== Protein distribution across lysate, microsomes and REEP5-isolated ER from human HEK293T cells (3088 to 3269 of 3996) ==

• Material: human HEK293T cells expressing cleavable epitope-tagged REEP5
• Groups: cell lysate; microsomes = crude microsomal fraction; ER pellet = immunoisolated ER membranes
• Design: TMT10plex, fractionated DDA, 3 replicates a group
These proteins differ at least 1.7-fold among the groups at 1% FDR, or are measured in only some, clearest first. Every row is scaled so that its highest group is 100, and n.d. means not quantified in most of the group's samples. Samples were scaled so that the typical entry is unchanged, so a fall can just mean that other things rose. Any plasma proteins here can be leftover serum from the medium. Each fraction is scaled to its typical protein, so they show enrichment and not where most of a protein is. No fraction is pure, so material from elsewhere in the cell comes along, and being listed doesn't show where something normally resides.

CDK5RAP1 (Mitochondrial tRNA methylthiotransferase CDK5RAP1): cell lysate = 100, microsomes = 45, ER pellet = 43; ALDH7A1 (Alpha-aminoadipic semialdehyde dehydrogenase): cell lysate = 100, microsomes = 75, ER pellet = 53; AFAP1 (Actin filament-associated protein 1): cell lysate = 36, microsomes = 47, ER pellet = 100; ACOT9 (Acyl-coenzyme A thioesterase 9, mitochondrial): cell lysate = 100, microsomes = 46, ER pellet = 52; UBR7 (Putative E3 ubiquitin-protein ligase UBR7): cell lysate = 100, microsomes = 73, ER pellet = 45; ZEB2 (Zinc finger E-box-binding homeobox 2): cell lysate = 63, microsomes = 52, ER pellet = 100; ZWINT (Outer kinetochore KNL1 complex subunit ZWINT): cell lysate = 78, microsomes = 100, ER pellet = 44; NRDC (Nardilysin): cell lysate = 100, microsomes = 63, ER pellet = 48; CRAT (Carnitine O-acetyltransferase): cell lysate = 61, microsomes = 40, ER pellet = 100.
POLR2F (DNA-directed RNA polymerases I, II, and III subunit RPABC2): cell lysate = 100, microsomes = 82, ER pellet = 48; COG5 (Conserved oligomeric Golgi complex subunit 5): cell lysate = 57, microsomes = 48, ER pellet = 100; GPATCH8 (G patch domain-containing protein 8): cell lysate = 49, microsomes = 54, ER pellet = 100; TOMM5 (Mitochondrial import receptor subunit TOM5 homolog): cell lysate = 100, microsomes = 46, ER pellet = 97; ANP32D (Acidic leucine-rich nuclear phosphoprotein 32 family member D): cell lysate = 100, microsomes = 58, ER pellet = 43; ATXN7 (Ataxin-7): cell lysate = 49, microsomes = 70, ER pellet = 100; FAM83H (Protein FAM83H): cell lysate = 43, microsomes = 95, ER pellet = 100; EEF1G (Elongation factor 1-gamma): cell lysate = 96, microsomes = 100, ER pellet = 48; CTBP2 (C-terminal-binding protein 2): cell lysate = 100, microsomes = 76, ER pellet = 48.
PIBF1 (Progesterone-induced-blocking factor 1): cell lysate = 52, microsomes = 100, ER pellet = 68; MLXIP (MLX-interacting protein): cell lysate = 50, microsomes = 57, ER pellet = 100; ITPRIPL2 (Inositol 1,4,5-trisphosphate receptor-interacting protein-like 2): cell lysate = 46, microsomes = 67, ER pellet = 100; RPS17 (Small ribosomal subunit protein eS17): cell lysate = 37, microsomes = 100, ER pellet = 56; PRDX5 (Peroxiredoxin-5, mitochondrial): cell lysate = 64, microsomes = 42, ER pellet = 100; EIF2AK4 (eIF-2-alpha kinase GCN2): cell lysate = 58, microsomes = 51, ER pellet = 100; MTMR12 (Myotubularin-related protein 12): cell lysate = 100, microsomes = 58, ER pellet = 45; TJP1 (Tight junction protein 1): cell lysate = 100, microsomes = 77, ER pellet = 48; RPS3 (Small ribosomal subunit protein uS3): cell lysate = 69, microsomes = 100, ER pellet = 44.
ABHD10 (Palmitoyl-protein thioesterase ABHD10, mitochondrial): cell lysate = 100, microsomes = 40, ER pellet = 46; STRAP (Serine-threonine kinase receptor-associated protein): cell lysate = 93, microsomes = 100, ER pellet = 44; ARB2A (Cotranscriptional regulator ARB2A): cell lysate = 49, microsomes = 47, ER pellet = 100; CAPRIN1 (Caprin-1): cell lysate = 100, microsomes = 70, ER pellet = 44; FMN2 (Formin-2): cell lysate = 43, microsomes = 50, ER pellet = 100; SSH1 (Protein phosphatase Slingshot homolog 1): cell lysate = 38, microsomes = 100, ER pellet = 60; TMOD1 (Tropomodulin-1): cell lysate = 47, microsomes = 100, ER pellet = 54; ZC3H13 (Zinc finger CCCH domain-containing protein 13): cell lysate = 100, microsomes = 67, ER pellet = 52; FN3KRP (Ketosamine-3-kinase): cell lysate = 100, microsomes = 71, ER pellet = 50.
DDX54 (ATP-dependent RNA helicase DDX54): cell lysate = 40, microsomes = 100, ER pellet = 48; ODF2L (Protein BCAP): cell lysate = 45, microsomes = 61, ER pellet = 100; NCAM1 (Neural cell adhesion molecule 1): cell lysate = 45, microsomes = 81, ER pellet = 100; WBP4 (WW domain-binding protein 4): cell lysate = 100, microsomes = 80, ER pellet = 51; MRPL14 (Large ribosomal subunit protein uL14m): cell lysate = 93, microsomes = 42, ER pellet = 100; FBXO3 (F-box only protein 3): cell lysate = 100, microsomes = 70, ER pellet = 45; ZNHIT3 (Zinc finger HIT domain-containing protein 3): cell lysate = 79, microsomes = 100, ER pellet = 45; MTR (Methionine synthase): cell lysate = 100, microsomes = 60, ER pellet = 51; PPM1A (Protein phosphatase 1A): cell lysate = 100, microsomes = 61, ER pellet = 52.
HMCES (Abasic site processing protein HMCES): cell lysate = 100, microsomes = 67, ER pellet = 45; GMIP (GEM-interacting protein): cell lysate = 39, microsomes = 57, ER pellet = 100; TPM3 (Tropomyosin alpha-3 chain): cell lysate = 66, microsomes = 100, ER pellet = 50; PDCD6 (Programmed cell death protein 6): cell lysate = 100, microsomes = 75, ER pellet = 44; PKN1 (Serine/threonine-protein kinase N1): cell lysate = 100, microsomes = 75, ER pellet = 53; CCDC14 (Coiled-coil domain-containing protein 14): cell lysate = 48, microsomes = 95, ER pellet = 100; DENND4C (DENN domain-containing protein 4C): cell lysate = 80, microsomes = 51, ER pellet = 100; SDCBP (Syntenin-1): cell lysate = 50, microsomes = 100, ER pellet = 65; RDH13 (Retinol dehydrogenase 13): cell lysate = 48, microsomes = 49, ER pellet = 100.
DCP1A (mRNA-decapping enzyme 1A): cell lysate = 52, microsomes = 100, ER pellet = 52; COPS8 (COP9 signalosome complex subunit 8): cell lysate = 100, microsomes = 85, ER pellet = 46; TCAF1 (TRPM8 channel-associated factor 1): cell lysate = 100, microsomes = 87, ER pellet = 48; UHRF2 (E3 ubiquitin-protein ligase UHRF2): cell lysate = 100, microsomes = 71, ER pellet = 49; PTRHD1 (Putative peptidyl-tRNA hydrolase PTRHD1): cell lysate = 65, microsomes = 49, ER pellet = 100; PCBP1 (Poly(rC)-binding protein 1): cell lysate = 100, microsomes = 81, ER pellet = 45; SF3A1 (Splicing factor 3A subunit 1): cell lysate = 100, microsomes = 74, ER pellet = 47; DPCD (Protein DPCD): cell lysate = 100, microsomes = 78, ER pellet = 49; LPIN3 (Phosphatidate phosphatase LPIN3): cell lysate = 57, microsomes = 45, ER pellet = 100.
NUP214 (Nuclear pore complex protein Nup214): cell lysate = 52, microsomes = 43, ER pellet = 100; MED4 (Mediator of RNA polymerase II transcription subunit 4): cell lysate = 53, microsomes = 100, ER pellet = 56; ZNF830 (Zinc finger protein 830): cell lysate = 83, microsomes = 100, ER pellet = 47; HLTF (Helicase-like transcription factor): cell lysate = 100, microsomes = 65, ER pellet = 46; CUL2 (Cullin-2): cell lysate = 59, microsomes = 53, ER pellet = 100; MEAK7 (MTOR-associated protein MEAK7): cell lysate = 52, microsomes = 60, ER pellet = 100; QRICH1 (Transcriptional regulator QRICH1): cell lysate = 100, microsomes = 69, ER pellet = 48; ZNF521 (Zinc finger protein 521): cell lysate = 51, microsomes = 46, ER pellet = 100; ULBP2 (UL16-binding protein 2): cell lysate = 48, microsomes = 58, ER pellet = 100.
NDUFA10 (NADH dehydrogenase [ubiquinone] 1 alpha subcomplex subunit 10, mitochondrial): cell lysate = 100, microsomes = 43, ER pellet = 38; FIRRM (FIGNL1-interacting regulator of recombination and mitosis): cell lysate = 100, microsomes = 67, ER pellet = 52; GPRIN3 (G protein-regulated inducer of neurite outgrowth 3): cell lysate = 42, microsomes = 63, ER pellet = 100; NLN (Neurolysin, mitochondrial): cell lysate = 100, microsomes = 52, ER pellet = 51; DDX6 (Probable ATP-dependent RNA helicase DDX6): cell lysate = 85, microsomes = 100, ER pellet = 45; STOM (Stomatin): cell lysate = 50, microsomes = 100, ER pellet = 89; CCDC50 (Coiled-coil domain-containing protein 50): cell lysate = 89, microsomes = 100, ER pellet = 53; APPL2 (DCC-interacting protein 13-beta): cell lysate = 49, microsomes = 100, ER pellet = 77; ACACA (Acetyl-CoA carboxylase 1): cell lysate = 58, microsomes = 52, ER pellet = 100.
DBT (Lipoamide acyltransferase component of branched-chain alpha-keto acid dehydrogenase complex, mitochondrial): cell lysate = 100, microsomes = 40, ER pellet = 56; RPS16 (Small ribosomal subunit protein uS9): cell lysate = 41, microsomes = 100, ER pellet = 64; CAMSAP1 (Calmodulin-regulated spectrin-associated protein 1): cell lysate = 54, microsomes = 51, ER pellet = 100; NONO (Non-POU domain-containing octamer-binding protein): cell lysate = 100, microsomes = 66, ER pellet = 47; LSM12 (Protein LSM12): cell lysate = 90, microsomes = 100, ER pellet = 46; CHERP (Calcium homeostasis endoplasmic reticulum protein): cell lysate = 100, microsomes = 98, ER pellet = 49; ELMO1 (Engulfment and cell motility protein 1): cell lysate = 100, microsomes = 80, ER pellet = 47; PSMC6 (26S proteasome regulatory subunit 10B): cell lysate = 66, microsomes = 100, ER pellet = 52; CROCC (Rootletin): cell lysate = 100, microsomes = 82, ER pellet = 52.
EPB41L3 (Band 4.1-like protein 3): cell lysate = 44, microsomes = 56, ER pellet = 100; RFWD3 (E3 ubiquitin-protein ligase RFWD3): cell lysate = 53, microsomes = 50, ER pellet = 100; C5orf22 (UPF0489 protein C5orf22): cell lysate = 100, microsomes = 68, ER pellet = 48; BORCS6 (BLOC-1-related complex subunit 6): cell lysate = 66, microsomes = 100, ER pellet = 45; NMD3 (60S ribosomal export protein NMD3): cell lysate = 100, microsomes = 67, ER pellet = 50; LYN (Tyrosine-protein kinase Lyn): cell lysate = 84, microsomes = 100, ER pellet = 50; STX7 (Syntaxin-7): cell lysate = 47, microsomes = 96, ER pellet = 100; PSMA1 (Proteasome subunit alpha type-1): cell lysate = 56, microsomes = 100, ER pellet = 48; KLHL9 (Kelch-like protein 9): cell lysate = 51, microsomes = 100, ER pellet = 58.
ARHGEF11 (Rho guanine nucleotide exchange factor 11): cell lysate = 45, microsomes = 79, ER pellet = 100; ZC3H7B (Zinc finger CCCH domain-containing protein 7B): cell lysate = 70, microsomes = 100, ER pellet = 41; BRCA2 (Breast cancer type 2 susceptibility protein): cell lysate = 49, microsomes = 100, ER pellet = 98; GAREM1 (GRB2-associated and regulator of MAPK protein 1): cell lysate = 55, microsomes = 45, ER pellet = 100; MCM5 (DNA replication licensing factor MCM5): cell lysate = 64, microsomes = 51, ER pellet = 100; SGSM3 (Small G protein signaling modulator 3): cell lysate = 63, microsomes = 50, ER pellet = 100; MICALL1 (MICAL-like protein 1): cell lysate = 46, microsomes = 48, ER pellet = 100; SDHB (Succinate dehydrogenase [ubiquinone] iron-sulfur subunit, mitochondrial): cell lysate = 100, microsomes = 37, ER pellet = 49; NOS1AP (Carboxyl-terminal PDZ ligand of neuronal nitric oxide synthase protein): cell lysate = 41, microsomes = 67, ER pellet = 100.
DUT (Deoxyuridine 5'-triphosphate nucleotidohydrolase, mitochondrial): cell lysate = 100, microsomes = 71, ER pellet = 54; NMRAL1 (NmrA-like family domain-containing protein 1): cell lysate = 100, microsomes = 63, ER pellet = 41; TRMT112 (Multifunctional methyltransferase subunit TRM112-like protein): cell lysate = 100, microsomes = 73, ER pellet = 46; DHX35 (Probable ATP-dependent RNA helicase DHX35): cell lysate = 46, microsomes = 100, ER pellet = 64; PLCG2 (1-phosphatidylinositol 4,5-bisphosphate phosphodiesterase gamma-2): cell lysate = 100, microsomes = 80, ER pellet = 51; STX10 (Syntaxin-10): cell lysate = 46, microsomes = 74, ER pellet = 100; L2HGDH (L-2-hydroxyglutarate dehydrogenase, mitochondrial): cell lysate = 100, microsomes = 47, ER pellet = 54; TARS3 (Threonine--tRNA ligase 2, cytoplasmic): cell lysate = 100, microsomes = 94, ER pellet = 54; MPHOSPH10 (U3 small nucleolar ribonucleoprotein protein MPP10): cell lysate = 40, microsomes = 100, ER pellet = 47.
PMPCA (Mitochondrial-processing peptidase subunit alpha): cell lysate = 93, microsomes = 47, ER pellet = 100; POLR3E (DNA-directed RNA polymerase III subunit RPC5): cell lysate = 53, microsomes = 52, ER pellet = 100; FERMT2 (Fermitin family homolog 2): cell lysate = 100, microsomes = 89, ER pellet = 51; SAMM50 (Sorting and assembly machinery component 50 homolog): cell lysate = 50, microsomes = 100, ER pellet = 36; SYNRG (Synergin gamma): cell lysate = 100, microsomes = 52, ER pellet = 46; ZNF687 (Zinc finger protein 687): cell lysate = 100, microsomes = 96, ER pellet = 52; CSK (Tyrosine-protein kinase CSK): cell lysate = 100, microsomes = 77, ER pellet = 50; PML (Protein PML): cell lysate = 52, microsomes = 100, ER pellet = 53; CLIP2 (CAP-Gly domain-containing linker protein 2): cell lysate = 99, microsomes = 100, ER pellet = 50.
DNAAF2 (Protein kintoun): cell lysate = 100, microsomes = 68, ER pellet = 51; OXSR1 (Serine/threonine-protein kinase OSR1): cell lysate = 100, microsomes = 68, ER pellet = 50; HERC5 (E3 ISG15--protein ligase HERC5): cell lysate = 57, microsomes = 100, ER pellet = 41; IQSEC1 (IQ motif and SEC7 domain-containing protein 1): cell lysate = 54, microsomes = 65, ER pellet = 100; MRPL37 (Large ribosomal subunit protein mL37): cell lysate = 100, microsomes = 61, ER pellet = 42; PYCR1 (Pyrroline-5-carboxylate reductase 1, mitochondrial): cell lysate = 100, microsomes = 44, ER pellet = 99; ARL8B (ADP-ribosylation factor-like protein 8B): cell lysate = 51, microsomes = 88, ER pellet = 100; IQGAP2 (Ras GTPase-activating-like protein IQGAP2): cell lysate = 100, microsomes = 63, ER pellet = 55; BRD4 (Bromodomain-containing protein 4): cell lysate = 50, microsomes = 48, ER pellet = 100.
WDR43 (WD repeat-containing protein 43): cell lysate = 44, microsomes = 95, ER pellet = 100; COX6C (Cytochrome c oxidase subunit 6C): cell lysate = 100, microsomes = 44, ER pellet = 78; NDEL1 (Nuclear distribution protein nudE-like 1): cell lysate = 66, microsomes = 100, ER pellet = 50; RPS18 (Small ribosomal subunit protein uS13): cell lysate = 36, microsomes = 72, ER pellet = 100; DHX37 (Probable ATP-dependent RNA helicase DHX37): cell lysate = 68, microsomes = 100, ER pellet = 46; DGCR8 (Microprocessor complex subunit DGCR8): cell lysate = 100, microsomes = 99, ER pellet = 42; HK1 (Hexokinase-1): cell lysate = 100, microsomes = 56, ER pellet = 52; MRPL13 (Large ribosomal subunit protein uL13m): cell lysate = 75, microsomes = 41, ER pellet = 100; CRNKL1 (Crooked neck-like protein 1): cell lysate = 44, microsomes = 100, ER pellet = 44.
CDK4 (Cyclin-dependent kinase 4): cell lysate = 100, microsomes = 74, ER pellet = 48; APBA2 (Amyloid-beta A4 precursor protein-binding family A member 2): cell lysate = 51, microsomes = 46, ER pellet = 100; CLTC (Clathrin heavy chain 1): cell lysate = 100, microsomes = 92, ER pellet = 50; KIF15 (Kinesin-like protein KIF15): cell lysate = 100, microsomes = 53, ER pellet = 54; TSN (Translin): cell lysate = 100, microsomes = 71, ER pellet = 49; RAD51AP1 (RAD51-associated protein 1): cell lysate = 100, microsomes = 77, ER pellet = 42; FH (Fumarate hydratase, mitochondrial): cell lysate = 100, microsomes = 50, ER pellet = 56; GSN (Gelsolin): cell lysate = 38, microsomes = 100, ER pellet = 37; NIBAN2 (Protein Niban 2): cell lysate = 100, microsomes = 71, ER pellet = 50.
SNX12 (Sorting nexin-12): cell lysate = 100, microsomes = 95, ER pellet = 48; UBR5 (E3 ubiquitin-protein ligase UBR5): cell lysate = 52, microsomes = 100, ER pellet = 67; POLR2H (DNA-directed RNA polymerases I, II, and III subunit RPABC3): cell lysate = 85, microsomes = 100, ER pellet = 54; NOP56 (Nucleolar protein 56): cell lysate = 39, microsomes = 100, ER pellet = 72; EIF2B4 (Translation initiation factor eIF2B subunit delta): cell lysate = 99, microsomes = 100, ER pellet = 47; PRP4K (Serine/threonine-protein kinase PRP4 homolog): cell lysate = 100, microsomes = 81, ER pellet = 47; AKAP8L (A-kinase anchor protein 8-like): cell lysate = 37, microsomes = 100, ER pellet = 53; ABT1 (Activator of basal transcription 1): cell lysate = 43, microsomes = 74, ER pellet = 100; MKLN1 (Muskelin): cell lysate = 49, microsomes = 72, ER pellet = 100.
PWP2 (Periodic tryptophan protein 2 homolog): cell lysate = 80, microsomes = 100, ER pellet = 48; SLC2A1 (Solute carrier family 2, facilitated glucose transporter member 1): cell lysate = 43, microsomes = 100, ER pellet = 97; PSMA5 (Proteasome subunit alpha type-5): cell lysate = 61, microsomes = 100, ER pellet = 49; RAP2B (Ras-related protein Rap-2b): cell lysate = 41, microsomes = 100, ER pellet = 46; TTC7A (Tetratricopeptide repeat protein 7A): cell lysate = 43, microsomes = 100, ER pellet = 61; TRRAP (Transformation/transcription domain-associated protein): cell lysate = 78, microsomes = 100, ER pellet = 53; NHERF2 (Na(+)/H(+) exchange regulatory cofactor NHE-RF2): cell lysate = 50, microsomes = 80, ER pellet = 100; PDE12 (2',5'-phosphodiesterase 12): cell lysate = 74, microsomes = 51, ER pellet = 100; AK6 (Adenylate kinase isoenzyme 6): cell lysate = 73, microsomes = 53, ER pellet = 100.
RRP9 (U3 small nucleolar RNA-interacting protein 2): cell lysate = 54, microsomes = 100, ER pellet = 44; THTPA (Thiamine-triphosphatase): cell lysate = 100, microsomes = 76, ER pellet = 50; HAUS4 (HAUS augmin-like complex subunit 4): cell lysate = 100, microsomes = 94, ER pellet = 53; IDH2 (Isocitrate dehydrogenase [NADP], mitochondrial): cell lysate = 100, microsomes = 47, ER pellet = 59; EIF3A (Eukaryotic translation initiation factor 3 subunit A): cell lysate = 100, microsomes = 86, ER pellet = 52; DNAJC7 (DnaJ homolog subfamily C member 7): cell lysate = 100, microsomes = 52, ER pellet = 50; CUL5 (Cullin-5): cell lysate = 100, microsomes = 71, ER pellet = 55; ICE2 (Little elongation complex subunit 2): cell lysate = 48, microsomes = 74, ER pellet = 100; PELP1 (Proline-, glutamic acid- and leucine-rich protein 1): cell lysate = 50, microsomes = 100, ER pellet = 81.
EIF4E2 (Eukaryotic translation initiation factor 4E type 2): cell lysate = 100, microsomes = 81, ER pellet = 48; MRPS6 (Small ribosomal subunit protein bS6m): cell lysate = 100, microsomes = 48, ER pellet = 62.